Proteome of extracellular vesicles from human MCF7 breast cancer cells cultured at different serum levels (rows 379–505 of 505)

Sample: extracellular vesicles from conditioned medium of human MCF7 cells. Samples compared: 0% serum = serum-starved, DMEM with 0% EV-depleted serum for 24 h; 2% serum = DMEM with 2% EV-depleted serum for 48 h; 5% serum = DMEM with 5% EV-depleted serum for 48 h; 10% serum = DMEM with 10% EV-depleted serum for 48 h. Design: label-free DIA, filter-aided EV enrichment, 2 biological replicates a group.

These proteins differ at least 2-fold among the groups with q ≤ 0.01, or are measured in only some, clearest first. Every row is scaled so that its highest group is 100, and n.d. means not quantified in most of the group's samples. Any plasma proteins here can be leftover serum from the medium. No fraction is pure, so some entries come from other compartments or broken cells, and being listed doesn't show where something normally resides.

| Gene name | Accession | 0% serum | 2% serum | 5% serum | 10% serum |
| --- | --- | --- | --- | --- | --- |
| MYH14 | Q7Z406 | 100 | 22 | 29 | 27 |
| DCAF7 | P61962 | 100 | 17 | n.d. | n.d. |
| GNA13 | Q14344 | 17 | 97 | 96 | 100 |
| MCM5 | P33992 | 100 | 31 | 22 | 31 |
| ARHGDIA | P52565 | 100 | 21 | 22 | 18 |
| PACSIN3 | Q9UKS6 | 24 | 74 | 100 | 100 |
| PLTP | P55058 | 18 | 39 | 36 | 100 |
| BAIAP2 | Q9UQB8 | 20 | 54 | 55 | 100 |
| LIMA1 | Q9UHB6 | 23 | 75 | 95 | 100 |
| RPL3 | P39023 | 100 | 22 | 24 | 39 |
| EPHA2 | P29317 | 20 | 58 | 55 | 100 |
| LTA4H | P09960 | 100 | n.d. | n.d. | 18 |
| PPP2R5D | Q14738 | 100 | 22 | n.d. | 30 |
| GBA1 | P04062 | 100 | 61 | 36 | 21 |
| PDAP1 | Q13442 | 24 | 90 | 91 | 100 |
| RPS3 | P23396 | 100 | 48 | 26 | 28 |
| HDLBP | Q00341 | 100 | 17 | n.d. | 49 |
| SERBP1 | Q8NC51 | 25 | 88 | 90 | 100 |
| RPL8 | P62917 | 100 | 41 | 27 | 30 |
| RAB8A | P61006 | 25 | 81 | 71 | 100 |
| RAD23B | P54727 | 100 | 19 | n.d. | n.d. |
| GFUS | Q13630 | 100 | n.d. | n.d. | 19 |
| SF3A1 | Q15459 | 100 | 25 | 21 | 25 |
| IARS1 | P41252 | 100 | 23 | n.d. | n.d. |
| RPS2 | P15880 | 100 | 43 | 25 | 33 |
| YBX1 | P67808 | 27 | 71 | 89 | 100 |
| DNM2 | P50570 | 100 | 24 | 25 | 30 |
| PAICS | P22234 | 100 | 31 | 18 | n.d. |
| CDK1 | P06493 | 100 | 25 | 24 | 31 |
| RAB5A | P20339 | 26 | 90 | 99 | 100 |
| FARP1 | Q9Y4F1 | 20 | 100 | 57 | 91 |
| UBAP2L | Q14157 | 25 | 45 | 100 | 66 |
| HNRNPAB | Q99729 | 24 | 84 | 100 | 83 |
| STXBP3 | O00186 | 27 | 71 | 86 | 100 |
| PFKP | Q01813 | 100 | 27 | 23 | 27 |
| DYNC1H1 | Q14204 | 100 | 21 | 25 | 21 |
| RAC1 | P63000 | 26 | 79 | 77 | 100 |
| SEPTIN11 | Q9NVA2 | 100 | n.d. | n.d. | 20 |
| RPS8 | P62241 | 100 | 26 | 24 | 31 |
| COL1A1 | P02452 | 19 | 89 | 100 | 90 |
| AGR2 | O95994 | 100 | 25 | 31 | 20 |
| EPS8 | Q12929 | 27 | 66 | 63 | 100 |
| MRPS23 | Q9Y3D9 | 20 | 44 | 100 | 46 |
| OTUB1 | Q96FW1 | 100 | n.d. | n.d. | 20 |
| ABCE1 | P61221 | 100 | 21 | n.d. | n.d. |
| STXBP2 | Q15833 | 100 | 21 | 29 | 41 |
| CAND1 | Q86VP6 | 100 | 20 | 35 | 25 |
| DIP2B | Q9P265 | 27 | 75 | 67 | 100 |
| PRPF4 | O43172 | 100 | n.d. | n.d. | 20 |
| TALDO1 | P37837 | 100 | 34 | 40 | 27 |
| PPIA | P62937 | 100 | 38 | 27 | 31 |
| TBX2 | Q13207 | n.d. | 24 | 100 | 82 |
| RPL4 | P36578 | 100 | 31 | 26 | 36 |
| LRRC59 | Q96AG4 | 27 | 65 | 100 | 98 |
| RAP1A | P62834 | 27 | 84 | 75 | 100 |
| PRDX1 | Q06830 | 100 | 36 | 36 | 26 |
| RBBP7 | Q16576 | 100 | 23 | n.d. | n.d. |
| HYOU1 | Q9Y4L1 | 100 | 26 | 51 | 24 |
| SRSF3 | P84103 | 70 | 100 | 31 | 26 |
| RALY | Q9UKM9 | 100 | 46 | 22 | 34 |
| RAB27B | O00194 | 25 | 60 | 87 | 100 |
| RPS9 | P46781 | 100 | 34 | 27 | 32 |
| ZNF706 | Q9Y5V0 | 28 | 86 | 77 | 100 |
| DHCR7 | Q9UBM7 | 23 | 61 | 92 | 100 |
| WDR77 | Q9BQA1 | 100 | 22 | n.d. | n.d. |
| RPLP0 | P05388 | 100 | 28 | 28 | 28 |
| GFRA1 | P56159 | 25 | 83 | 64 | 100 |
| HNRNPC | P07910 | 100 | 39 | 26 | 30 |
| NIBAN2 | Q96TA1 | 100 | 45 | 28 | 34 |
| LMAN1 | P49257 | 23 | 56 | 100 | 70 |
| QSOX1 | O00391 | 100 | 27 | 27 | 31 |
| HEXA | P06865 | 100 | 23 | n.d. | n.d. |
| SF3B1 | O75533 | 100 | 33 | n.d. | 24 |
| NEU2 | Q9Y3R4 | 32 | 100 | 84 | 23 |
| RPL14 | P50914 | 100 | 41 | 28 | 37 |
| GNA11 | P29992 | 25 | 88 | 75 | 100 |
| LMAN2 | Q12907 | 26 | 56 | 85 | 100 |
| ME1 | P48163 | 100 | 45 | 81 | 30 |
| KPNB1 | Q14974 | 100 | 32 | 33 | 30 |
| CPE | P16870 | 100 | 26 | n.d. | n.d. |
| PSMC4 | P43686 | 100 | 25 | n.d. | 38 |
| RAB13 | P51153 | 27 | 80 | 66 | 100 |
| NCAM2 | O15394 | 26 | 100 | 88 | 94 |
| HSPB1 | P04792 | 29 | 87 | 100 | 77 |
| GTF2I | P78347 | 100 | 37 | 28 | 58 |
| HNRNPD | Q14103 | 29 | 81 | 95 | 100 |
| GSTO1 | P78417 | 100 | 27 | 48 | 33 |
| YWHAZ | P63104 | 100 | 29 | 28 | 33 |
| RPL15 | P61313 | 100 | 37 | 31 | 39 |
| RPL29 | P47914 | 100 | 31 | 30 | 34 |
| RAB11A/RAB11B | P62491 | 34 | 87 | 80 | 100 |
| IST1 | P53990 | 33 | 86 | 81 | 100 |
| HSPG2 | P98160 | 100 | 31 | 35 | 59 |
| EHD4 | Q9H223 | 33 | 88 | 76 | 100 |
| RBMX | P38159 | 31 | 100 | 100 | 85 |
| GNAS | Q5JWF2 | 36 | 90 | 92 | 100 |
| CHMP3 | Q9Y3E7 | 30 | 99 | 89 | 100 |
| AGRN | O00468 | 100 | 31 | 49 | 30 |
| NAPA | P54920 | 100 | 48 | 34 | 51 |
| SEPTIN9 | Q9UHD8 | 100 | 37 | 37 | 37 |
| SRGAP2 | O75044 | 31 | 68 | 87 | 100 |
| RPL11 | P62913 | 100 | 72 | 33 | 48 |
| SQSTM1 | Q13501 | 100 | 31 | 52 | 82 |
| RPL6 | Q02878 | 100 | 34 | 36 | 48 |
| DCXR | Q7Z4W1 | 100 | 37 | n.d. | 31 |
| MYL6 | P60660 | 100 | 52 | 36 | 38 |
| VPS4A | Q9UN37 | 35 | 70 | 89 | 100 |
| RPL10A | P62906 | 33 | 100 | 94 | 98 |
| A1BG | P04217 | 32 | 82 | 88 | 100 |
| FUS | P35637 | 34 | 100 | 93 | 84 |
| HEXB | P07686 | 100 | 55 | 49 | 35 |
| RPL17 | P18621 | 100 | 42 | 34 | 55 |
| RPL7A | P62424 | 100 | 38 | 37 | 37 |
| CLU | P10909 | 100 | 57 | 43 | 39 |
| GGCT | O75223 | 56 | 98 | 100 | 39 |
| CTNNA1 | P35221 | 40 | 85 | 94 | 100 |
| RCC1 | P18754 | 100 | 44 | 50 | 38 |
| RAN | P62826 | 100 | 55 | 39 | 54 |
| YWHAG | P61981 | 100 | 40 | 38 | 52 |
| YWHAE | P62258 | 100 | 49 | 40 | 43 |
| CTNND1 | O60716 | 40 | 100 | 88 | 100 |
| S100A11 | P31949 | 100 | 42 | 48 | 42 |
| HNRNPK | P61978 | 100 | 46 | 54 | 40 |
| GNB2 | P62879 | 42 | 100 | 90 | 100 |
| KIF5B | P33176 | 100 | 48 | 43 | 71 |
| RPS27A | P62979 | 45 | 100 | 93 | 93 |
| EHD1 | Q9H4M9 | 46 | 99 | 70 | 100 |